## Cecal metabolite levels in cefoperazone-treated C57BL/6 mice over the first 30 hours of Clostridioides difficile infection

Mice pretreated with cefoperazone, an antibiotic that depletes the gut microbiota, were challenged orally with spores of the toxigenic C. difficile strain VPI 10463. Cecal content was sampled before challenge and at 12, 24 and 30 hours afterwards, when colonization becomes established and disease begins. C. difficile ferments amino acids by Stickland reactions, using proline and branched-chain amino acids, and also uses sugar alcohols and sialic acid.

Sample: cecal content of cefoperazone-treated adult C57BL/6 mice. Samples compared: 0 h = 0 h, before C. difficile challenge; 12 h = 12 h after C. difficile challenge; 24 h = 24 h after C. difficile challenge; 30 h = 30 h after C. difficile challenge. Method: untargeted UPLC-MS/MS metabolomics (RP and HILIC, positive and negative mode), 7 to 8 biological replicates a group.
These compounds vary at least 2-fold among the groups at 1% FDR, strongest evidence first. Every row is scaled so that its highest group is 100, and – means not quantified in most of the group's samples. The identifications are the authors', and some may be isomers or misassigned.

| metabolite | 0 h | 12 h | 24 h | 30 h |
| --- | --- | --- | --- | --- |
| 5-Aminovaleric acid | <1 | 18 | 100 | 79 |
| p-Cresol sulfate | <1 | <1 | 2 | 100 |
| Mannitol or Sorbitol | 94 | 100 | <1 | <1 |
| 3-Hydroxyhexanoic acid | 2 | 1 | 10 | 100 |
| 2-Hydroxybutyric acid or 2-Hydroxyisobutyric acid | 3 | 7 | 74 | 100 |
| N-Acetylthreonine | 100 | 91 | 11 | 5 |
| Indoleacetic acid | 5 | 4 | 43 | 100 |
| p-Cresol glucuronide | 3 | 3 | 6 | 100 |
| Isovaleric acid | 1 | 1 | 9 | 100 |
| Xanthine | 6 | 1 | 17 | 100 |
| Arachidonic acid | 6 | 2 | 7 | 100 |
| N-Acetylserine | 100 | 79 | 10 | 9 |
| Phenylacetylglycine | 4 | 4 | 12 | 100 |
| Phenylpyruvic acid | 6 | 7 | 42 | 100 |
| LPE P-18:1 | 6 | 2 | 5 | 100 |
| DHA | 7 | 3 | 10 | 100 |
| Pro-Hyp-Pro | 100 | 83 | 9 | 3 |
| 4-Hydroxyphenylpyruvic acid | 8 | 11 | 68 | 100 |
| FA 20:3 | 10 | 3 | 11 | 100 |
| SM 42:3;O2 | 4 | 4 | 4 | 100 |
| 2-Aminobutyric acid | 4 | 9 | 21 | 100 |
| Ergothioneine | 10 | 8 | 27 | 100 |
| Dimethylglycine | 7 | 6 | 7 | 100 |
| Phenylacetic acid | 6 | 6 | 29 | 100 |
| N-Acetylvaline | 100 | 96 | 25 | 7 |
| Riboflavin | 7 | 7 | 53 | 100 |
| 10-Hydroxystearic acid | 8 | 4 | 26 | 100 |
| SM 18:2;O2/16:0 or SM 18:1;O2/16:1 | 8 | 8 | 8 | 100 |
| EPA | 10 | 6 | 13 | 100 |
| SM 18:1;O2/24:1 or SM 18:2;O2/24:0 | 7 | 4 | 6 | 100 |
| LPC 18:0 | 19 | 7 | 16 | 100 |
| CAR 4:0 | 5 | 3 | 12 | 100 |
| gamma-Glutamylisoleucine | 100 | 57 | 34 | 6 |
| Isocaproic acid | 2 | 2 | 7 | 100 |
| LPE P-16:0 | 17 | 7 | 21 | 100 |
| 3-Methyl-2-oxobutanoic acid | 10 | 7 | 100 | 39 |
| CAR 18:2 | 20 | 4 | 5 | 100 |
| N-Acetylisoleucine | 98 | 100 | 24 | 11 |
| trans-4-Hydroxyproline | 100 | 98 | 38 | 8 |
| 3-Hydroxybutyric acid | 34 | 7 | 40 | 100 |
| 4-Hydroxyphenylacetic acid | 10 | 10 | 100 | 68 |
| 4-Vinylphenol sulfate | 9 | 8 | 19 | 100 |
| 3-Methyl-2-oxopentanoic acid | 9 | 14 | 77 | 100 |
| Oxalic acid | 13 | 15 | 15 | 100 |
| Methyl indole-3-acetate | 12 | 9 | 100 | 72 |
| N-Acetylalanine | 100 | 90 | 43 | 10 |
| Isobutyrylglycine | 96 | 100 | 89 | 13 |
| CMP | 6 | 6 | 12 | 100 |
| Pyridoxamine | 10 | 14 | 52 | 100 |
| CAR 18:1 | 20 | 4 | 13 | 100 |
| 2-Quinolone | 11 | 8 | 100 | 27 |
| Vanillin sulfate | 94 | 100 | 73 | 8 |
| FA 22:5 | 15 | 7 | 19 | 100 |
| Pyruvic acid | 39 | 13 | 100 | 4 |
| LPC P-16:0 | 10 | 11 | 15 | 100 |
| LPE P-18:0 | 19 | 10 | 22 | 100 |
| 1-Methylhistidine | 19 | 10 | 25 | 100 |
| 4-Methyl-2-oxopentanoic acid | 10 | 17 | 74 | 100 |
| 8-Hydroxyguanine | 90 | 100 | 66 | 8 |
| gamma-Glutamylglutamine | 8 | 4 | 22 | 100 |
| LPG 16:0 | 9 | 8 | 15 | 100 |
| LPS 18:0 | 16 | 7 | 13 | 100 |
| Ethylmalonic acid | 13 | 17 | 27 | 100 |
| Fructose | 57 | 100 | 70 | 9 |
| Arabonic acid or Xylonic acid | 100 | 92 | 31 | 10 |
| 7-Ketodeoxycholic acid | 6 | 2 | 100 | 24 |
| Linoleic acid | 14 | 9 | 21 | 100 |
| gamma-Glutamyltryptophan | 12 | 5 | 19 | 100 |
| N1-Acetylspermine | 17 | 11 | 50 | 100 |
| CAR 6:0 | 8 | 5 | 66 | 100 |
| N-Acetylmethionine | 100 | 89 | 25 | 11 |
| 12-HETE | 22 | 7 | 37 | 100 |
| Palmitoleic acid | 12 | 11 | 19 | 100 |
| LPC 16:0 | 25 | 11 | 19 | 100 |
| 3-Deoxy-D-manno-octulosonic acid | 100 | 99 | 28 | 6 |
| Ornithine | 6 | 4 | 10 | 100 |
| LPA 16:0 | 13 | 13 | 12 | 100 |
| N-Acetylleucine | 91 | 100 | 20 | 23 |
| Raffinose | 33 | 100 | 14 | 3 |
| Uric acid | 98 | 100 | 17 | 99 |
| LPC 16:1 | 12 | 12 | 12 | 100 |
| Threonic acid | 100 | 91 | 59 | 12 |
| CAR 18:0 | 26 | 11 | 17 | 100 |
| Uridine | 6 | 4 | 9 | 100 |
| 1-Methylguanine | 66 | 100 | 74 | 14 |
| LPE 18:1 | 16 | 10 | 12 | 100 |
| FA 17:1 | 16 | 13 | 22 | 100 |
| Sucrose | 44 | 100 | 25 | 7 |
| 1,5-Anhydroglucitol | 17 | 22 | 33 | 100 |
| Methylphosphate | 10 | 12 | 15 | 100 |
| LPI 18:0 | 18 | 11 | 17 | 100 |
| LPE 18:0 | 34 | 11 | 24 | 100 |
| PC P-16:0/20:4 | 22 | 5 | 7 | 100 |
| Diaminopimelic acid | 8 | 8 | 28 | 100 |
| N-Acetylglucosaminylasparagine | 100 | 97 | 6 | 4 |
| N6-Carbamoylthreonyladenosine | 100 | 55 | 9 | 19 |
| gamma-Glutamylmethionine | 16 | 8 | 27 | 100 |
| SM 18:1;O2/14:0 or SM 16:1;O2/16:0 | 18 | 17 | 17 | 100 |
| Sulfate | 15 | 15 | 13 | 100 |
| Fumaric acid | 6 | 68 | 8 | 100 |
| FA 18:3 | 16 | 14 | 31 | 100 |
| Xanthosine | 15 | 16 | 16 | 100 |
| PC P-16:0/18:2 | 16 | 10 | 10 | 100 |
| Urea | 4 | 21 | 1 | 100 |
| SM 35:1;O2 | 17 | 17 | 17 | 100 |
| Uracil | 14 | 16 | 32 | 100 |
| N-Methylglutamic acid | 67 | 83 | 100 | 16 |
| CAR 16:0 | 25 | 10 | 16 | 100 |
| LPI 16:0 | 33 | 11 | 27 | 100 |
| Cysteine | 100 | 89 | 65 | 24 |
| Trimethylamine N-oxide | 100 | 86 | 90 | 6 |
| N-delta-Acetylornithine | 23 | 21 | 37 | 100 |
| LPC 18:3 | 31 | 15 | 30 | 100 |
| 2-Oxoglutaric acid | 9 | 8 | 100 | 76 |
| PC P-16:0/18:1 | 17 | 12 | 15 | 100 |
| Cytidine | 29 | 16 | 26 | 100 |
| 2-Hydroxyglutaric acid | 9 | 23 | 95 | 100 |
| MG 20:5 | 10 | 9 | 15 | 100 |
| N6,N6-Dimethyladenosine | 100 | 43 | 23 | 13 |
| SM 34:1;O2 | 25 | 18 | 21 | 100 |
| LPC 18:1 | 34 | 15 | 43 | 100 |
| 1-Kestose | 82 | 100 | 60 | 16 |
| N-Acetylcysteine | 86 | 100 | 68 | 18 |
| FA 20:2 | 26 | 16 | 30 | 100 |
| 2-Ketogluconic acid | 100 | 99 | 60 | 16 |
| CAR 16:1 | 19 | 10 | 21 | 100 |
| Oleic acid or Vaccenic acid | 23 | 15 | 27 | 100 |
| Isovalerylcarnitine | 16 | 19 | 31 | 100 |
| PC 18:0/18:1 | 21 | 15 | 21 | 100 |
| 3-Dehydrocholic acid | 22 | 15 | 100 | 6 |
| MGDG 16:0_18:2 | 36 | 29 | 80 | 100 |
| MG 20:4 | 13 | 16 | 12 | 100 |
| beta-Guanidinopropionic acid | 27 | 23 | 37 | 100 |
| SM 38:1;O2 | 28 | 9 | 20 | 100 |
| Prolylglycine | 100 | 84 | 21 | 26 |
| Malic acid | 9 | 14 | 12 | 100 |
| LPE 16:0 | 32 | 18 | 51 | 100 |
| Maltotetraose | 58 | 100 | 27 | 8 |
| Thioproline | 95 | 100 | 23 | 36 |
| Pyroglutamic acid | 42 | 28 | 100 | 67 |
| PC 16:0/16:1 | 19 | 14 | 22 | 100 |
| PC 16:1/18:2 | 27 | 12 | 15 | 100 |
| FA 22:2 | 30 | 21 | 35 | 100 |
| Stachydrine | 31 | 33 | 86 | 100 |
| 4-Pyridoxic acid | 76 | 91 | 100 | 18 |
| Oleoyl ethanolamide | 35 | 27 | 45 | 100 |
| Ribulose or Xylulose | 100 | 67 | 82 | 16 |
| PC 16:0/18:1 | 23 | 18 | 25 | 100 |
| Linoleoyl ethanolamide | 31 | 25 | 53 | 100 |
| Quinolinic acid | 100 | 80 | 80 | 18 |
| Isobutyrylcarnitine | 20 | 21 | 40 | 100 |
| Gentisic acid | 26 | 78 | 100 | 9 |
| LPG 18:0 | 19 | 12 | 26 | 100 |
| Pheophorbide A | 100 | 87 | 69 | 29 |
| N-Acetyl-3-methylhistidine | 81 | 100 | 92 | 19 |
| gamma-Glutamyltyrosine | 13 | 11 | 17 | 100 |
| N-Acetylaspartic acid | 21 | 17 | 100 | 87 |
| 2-Hydroxystearic acid | 46 | 25 | 36 | 100 |
| Proline | 100 | 76 | 30 | 34 |
| Orotic acid | 67 | 72 | 100 | 18 |
| Lysine | 33 | 21 | 45 | 100 |
| LPA 18:0 | 26 | 25 | 25 | 100 |
| Apigenin | 17 | 14 | 23 | 100 |
| 3-Ureidopropionic acid | 22 | 18 | 33 | 100 |
| Chrysoeriol | 18 | 14 | 26 | 100 |
| gamma-Glutamylalanine | 31 | 19 | 52 | 100 |
| N-Acetylcarnosine | 81 | 79 | 100 | 23 |
| PC 16:0_18:3 | 26 | 17 | 28 | 100 |
| Succinic acid | 10 | 28 | 65 | 100 |
| gamma-Glutamylvaline | 15 | 23 | 29 | 100 |
| Cholic acid | 77 | 9 | 100 | 20 |
| Isocitric lactone | 83 | 100 | 98 | 16 |
| Glutaric acid | 24 | 31 | 41 | 100 |
| Alanine | 39 | 25 | 83 | 100 |
| Imidazoleacetic acid | 19 | 17 | 50 | 100 |
| LPC 24:0 | 30 | 30 | 48 | 100 |
| SM 18:0;O2/16:0 | 37 | 28 | 25 | 100 |
| N-Acetyltaurine | 95 | 83 | 100 | 28 |
| PE P-18:0/20:4 | 28 | 22 | 20 | 100 |
| PE 16:0/18:1 | 24 | 21 | 31 | 100 |
| AMP | 16 | 17 | 17 | 100 |
| N6-Acetyllysine | 42 | 29 | 50 | 100 |
| 7-Methylguanine | 82 | 100 | 80 | 25 |
| Benzoic acid | 34 | 39 | 100 | 84 |
| MG 22:6 | 32 | 22 | 37 | 100 |
| MG 20:3 | 34 | 19 | 26 | 100 |
| Pantothenic acid | 30 | 21 | 83 | 100 |
| N-Acetylglutamine | 96 | 90 | 100 | 28 |
| Glutarylcarnitine | 100 | 99 | 96 | 23 |
| N-Formylmethionine | 100 | 95 | 94 | 28 |
| Methylsuccinic acid | 24 | 22 | 63 | 100 |
| SM 18:1;O2/18:0 | 32 | 15 | 24 | 100 |
| Cer 18:0;O2/16:0 | 42 | 27 | 25 | 100 |
| PE 18:0/18:1 | 28 | 23 | 28 | 100 |
| Cer 18:1;O2/18:0 | 42 | 16 | 27 | 100 |
| PE P-18:0/18:2 | 25 | 21 | 22 | 100 |
| Mevalonic acid | 66 | 83 | 100 | 18 |
| Succinylcarnitine | 100 | 70 | 42 | 11 |
| PE P-16:0/18:2 | 28 | 27 | 22 | 100 |
| N-Acetylmethionine sulfoxide | 93 | 100 | 75 | 18 |
| Palmitoylcholine | 29 | 27 | 31 | 100 |
| Arabitol or Xylitol | 79 | 88 | 100 | 27 |
| PE P-16:0/20:4 | 29 | 25 | 21 | 100 |
| PC 18:0_18:0 | 34 | 36 | 32 | 100 |
| Glycerophosphocholine | 22 | 35 | 60 | 100 |
| Taurohyodeoxycholic acid | 100 | 13 | 95 | 12 |
| Homocitrulline | 40 | 29 | 64 | 100 |
| Urocanic acid | 97 | 83 | 100 | 19 |
| Stearidonic acid | 32 | 26 | 52 | 100 |
| Hyocholic acid | 28 | 15 | 100 | 45 |
| Taurine | 34 | 28 | 45 | 100 |
| Palmitoyl ethanolamide | 40 | 31 | 54 | 100 |
| Glycerophosphoinositol | 31 | 42 | 55 | 100 |
| N-Acetylneuraminic acid | 100 | 82 | 26 | 34 |
| Cysteic acid | 61 | 60 | 100 | 24 |
| FA 17:0 | 35 | 29 | 40 | 100 |
| Biliverdin | 100 | 100 | 70 | 19 |
| Behenic acid | 40 | 37 | 37 | 100 |
| PC 18:0/18:2 | 37 | 26 | 30 | 100 |
| N-Methyl-GABA | 61 | 88 | 100 | 28 |
| PE P-16:0/18:1 | 32 | 29 | 28 | 100 |
| gamma-Glutamylcysteine | 99 | 79 | 100 | 31 |
| Hypoxanthine | 46 | 37 | 100 | 95 |
| 3-Hydroxyoctanoic acid | 42 | 31 | 47 | 100 |
| Erythritol | 75 | 87 | 100 | 31 |
| Citraconic acid or Glutaconic acid | 67 | 100 | 95 | 21 |
| PC 16:0/18:2 | 34 | 26 | 27 | 100 |
| N-Acetylproline | 67 | 95 | 100 | 29 |
| 2-Hydroxypalmitic acid | 54 | 29 | 39 | 100 |
| N-Acetyl-1-methylhistidine | 92 | 87 | 100 | 27 |
| Ferulylglycine | 100 | 70 | 54 | 16 |
| Lactic acid | 70 | 100 | 52 | 16 |
| N-Oleoyltaurine | 24 | 25 | 25 | 100 |
| gamma-Glutamylhistidine | 37 | 29 | 55 | 100 |
| FA 20:1 | 33 | 28 | 38 | 100 |
| Methyl glucopyranoside | 34 | 24 | 38 | 100 |
| Maltose | 100 | 92 | 83 | 23 |
| Nicotianamine | 99 | 97 | 100 | 25 |
| Palmitic acid | 42 | 32 | 42 | 100 |
| N-Acetylasparagine | 72 | 74 | 100 | 32 |
| FA 22:1 | 34 | 30 | 33 | 100 |
| Maltotriose | 100 | 71 | 85 | 22 |
| Genistein | 23 | 28 | 36 | 100 |
| Sphinganine | 98 | 35 | 68 | 100 |
| FA 22:4 | 29 | 30 | 31 | 100 |
| Succinimide | 67 | 70 | 100 | 34 |
| Lactobionic acid | 77 | 100 | 78 | 29 |
| Cysteinesulfinic acid | 78 | 100 | 95 | 27 |
| Mevalonolactone | 60 | 73 | 100 | 23 |
| Maltopentaose | 100 | 58 | 48 | 18 |
| Isomaltose | 56 | 100 | 25 | 22 |
| N-Acetylarginine | 100 | 94 | 76 | 27 |
| 17-Methylstearic acid | 43 | 33 | 43 | 100 |
| 2-Hydroxy-3-methylvaleric acid | 77 | 51 | 100 | 23 |
| Gulonic acid | 100 | 90 | 100 | 29 |
| Histamine | 64 | 90 | 100 | 28 |
| Valeric acid | 24 | 25 | 25 | 100 |
| Cer 18:1;O2/16:0 | 45 | 30 | 34 | 100 |
| FA 20:0 | 45 | 39 | 39 | 100 |
| Glycerol 3-phosphate | 31 | 34 | 47 | 100 |
| Glucuronic acid | 100 | 69 | 68 | 21 |
| Methionine | 27 | 18 | 34 | 100 |
| PC 18:0/20:4 | 39 | 26 | 25 | 100 |
| Ferulic acid 4-sulfate | 100 | 92 | 97 | 32 |
| Glycerophosphoethanolamine | 27 | 29 | 57 | 100 |
| Nonadecanoic acid | 40 | 38 | 41 | 100 |
| Ribonic acid | 86 | 100 | 79 | 31 |
| Threonine | 100 | 47 | 37 | 31 |
| 5-Methyl-2'-deoxycytidine | 87 | 72 | 100 | 31 |
| 4-Hydroxycinnamic acid sulfate | 92 | 100 | 71 | 29 |
| gamma-Glutamylglycine | 100 | 89 | 65 | 37 |
| N-Acetylaspartylglutamic acid | 96 | 95 | 100 | 35 |
| Serotonin | 53 | 46 | 100 | 30 |
| Biochanin A | 25 | 18 | 79 | 100 |
| Suberic acid | 72 | 100 | 86 | 35 |
| Orotidine | 100 | 83 | 81 | 37 |
| Isovalerylglycine | 79 | 100 | 57 | 34 |
| CAR 2:0 | 32 | 18 | 25 | 100 |
| Pinitol | 78 | 87 | 100 | 26 |
| Aconitic acid | 33 | 46 | 35 | 100 |
| PC 16:0_20:4 | 38 | 25 | 28 | 100 |
| Phosphate | 35 | 43 | 47 | 100 |
| Taurocholic acid | 100 | 22 | 92 | 15 |
| Pyridoxine | 91 | 81 | 100 | 24 |
| Myristic acid | 39 | 38 | 42 | 100 |
| Sphingosine | 100 | 31 | 68 | 100 |
| Pseudouridine | 22 | 49 | 23 | 100 |
| Carboxyethyl-GABA | 92 | 89 | 100 | 28 |
| Tyrosine | 31 | 22 | 34 | 100 |
| Erythronic acid | 67 | 71 | 100 | 33 |
| Coumaroylquinic acid | 68 | 75 | 100 | 32 |
| Butyrylglycine | 29 | 30 | 30 | 100 |
| 2-Ketogulonic acid | 72 | 65 | 100 | 18 |
| Thymine | 51 | 25 | 100 | 42 |
| 4-Methylthio-2-oxobutanoic acid | 31 | 32 | 74 | 100 |
| 4-Hydroxyhippuric acid | 100 | 82 | 67 | 20 |
| Indolelactic acid | 49 | 36 | 100 | 30 |
| LPE 18:2 | 55 | 34 | 97 | 100 |
| Oleoylcholine | 33 | 32 | 32 | 100 |
| N-Methylproline | 100 | 23 | 31 | 93 |
| 3-Phosphoglyceric acid | 100 | 78 | 32 | 25 |
| Nicotinic acid riboside | 100 | 92 | 100 | 34 |
| Tauromuricholic acid | 94 | 22 | 100 | 19 |
| Spermidine | 37 | 32 | 36 | 100 |
| Saccharopine | 88 | 91 | 100 | 28 |
| MG 14:0 | 30 | 34 | 50 | 100 |
| Tetradecanedioic acid | 34 | 35 | 46 | 100 |
| Arabinose | 50 | 100 | 65 | 21 |
| gamma-Glutamylleucine | 20 | 18 | 25 | 100 |
| PC 16:0/18:0 | 38 | 25 | 31 | 100 |
| Glucose | 70 | 100 | 76 | 31 |
| Deoxycytidine | 100 | 24 | 61 | 24 |
| MG 16:0 | 34 | 41 | 43 | 100 |
| 2-Hydroxyisocaproic acid | 100 | 71 | 94 | 27 |
| 3-(4-Hydroxyphenyl)lactic acid | 39 | 36 | 100 | 38 |
| Guanidinosuccinic acid | 58 | 100 | 77 | 29 |
| Naringenin 7-glucuronide | 100 | 93 | 98 | 34 |
| 2-Hydroxyisovaleric acid | 78 | 72 | 100 | 31 |
| Gluconic acid | 92 | 94 | 100 | 30 |
| Azelaic acid | 70 | 99 | 100 | 37 |
| PE P-18:1/18:1 | 44 | 41 | 39 | 100 |
| 1-Methyladenine | 74 | 91 | 100 | 43 |
| N-Acetylhistamine | 52 | 51 | 100 | 28 |
| Galactitol | 22 | 23 | 100 | 56 |
| 3-Hydroxy-3-methylglutaric acid | 26 | 31 | 36 | 100 |
| Creatinine | 85 | 90 | 100 | 28 |
| Imidazolelactic acid | 25 | 29 | 100 | 80 |
| S-Sulfocysteine | 100 | 69 | 83 | 25 |
| PI 18:0/20:4 | 46 | 35 | 36 | 100 |
| 1-(3-Aminopropyl)-2-pyrrolidone | 100 | 71 | 57 | 28 |
| Cystathionine | 100 | 83 | 96 | 43 |
| O-Methyltyrosine | 100 | 97 | 100 | 45 |
| Citrulline | 41 | 39 | 40 | 100 |
| MG 18:1 | 32 | 29 | 34 | 100 |
| 3-Hydroxypropylmercapturic acid | 78 | 91 | 100 | 39 |
| gamma-Glutamyl-epsilon-lysine | 92 | 78 | 100 | 35 |
| PS 18:0_18:1 | 45 | 46 | 38 | 100 |
| Pipecolic acid | 38 | 44 | 100 | 80 |
| Xylose | 100 | 70 | 44 | 27 |
| Inosine | 64 | 29 | 89 | 100 |
| MG 18:3 | 37 | 27 | 49 | 100 |
| Guanine | 95 | 90 | 100 | 38 |
| LPC 18:2 | 58 | 33 | 100 | 84 |
| Quinic acid | 100 | 91 | 97 | 39 |
| Carnitine | 35 | 29 | 30 | 100 |
| PE 16:0/20:4 | 44 | 32 | 34 | 100 |
| 2-Aminoadipic acid | 84 | 91 | 100 | 49 |
| N-Palmitoylglycine | 36 | 36 | 35 | 100 |
| FA 19:1 | 30 | 30 | 36 | 100 |
| 3'-Sialyllactose | 95 | 92 | 100 | 30 |
| Maleic acid | 56 | 100 | 98 | 40 |
| CAR 8:0;DC | 100 | 90 | 72 | 33 |
| Caffeic acid sulfate | 100 | 68 | 78 | 45 |
| Phenyllactic acid | 62 | 48 | 100 | 36 |
| N1,N12-Diacetylspermine | 41 | 32 | 100 | 56 |
| Citric acid | 50 | 56 | 40 | 100 |
| Tryptophan | 39 | 32 | 47 | 100 |
| cAMP | 42 | 100 | 48 | 35 |
| 3-Hydroxyisobutyric acid | 43 | 41 | 100 | 59 |
| Putrescine | 36 | 56 | 87 | 100 |
| Galactonic acid | 61 | 81 | 100 | 39 |
| CAR 3:0 | 68 | 67 | 39 | 100 |
| PE 16:0/18:2 | 49 | 45 | 42 | 100 |
| Malonic acid | 95 | 100 | 100 | 46 |
| Phytosphingosine | 100 | 55 | 70 | 46 |
| Tricarballylic acid | 77 | 100 | 82 | 44 |
| Glyceric acid | 100 | 71 | 51 | 41 |
| FA 7:0 | 73 | 100 | 61 | 45 |
| Picolinic acid | 59 | 72 | 100 | 49 |
| N-Acetylhistidine | 83 | 73 | 100 | 47 |

5-Aminovaleric acid, the end product of Stickland proline reduction, rises to its peak at 24 hours, while mannitol or sorbitol and N-acetylated amino acids such as N-acetylthreonine, N-acetylserine and N-acetylvaline fall sharply by 24 hours, consistent with nutrient consumption by the expanding pathogen. Many host-type lipids (polyunsaturated fatty acids, sphingomyelins, plasmalogen lysolipids) and microbial aromatic products such as p-cresol sulfate and phenylacetylglycine peak at 30 hours, which likely reflects inflammation and epithelial damage as well as bacterial metabolism. All groups received the same antibiotic, so time after challenge is also time since antibiotic withdrawal, and residual microbiota or the host may contribute to the changes.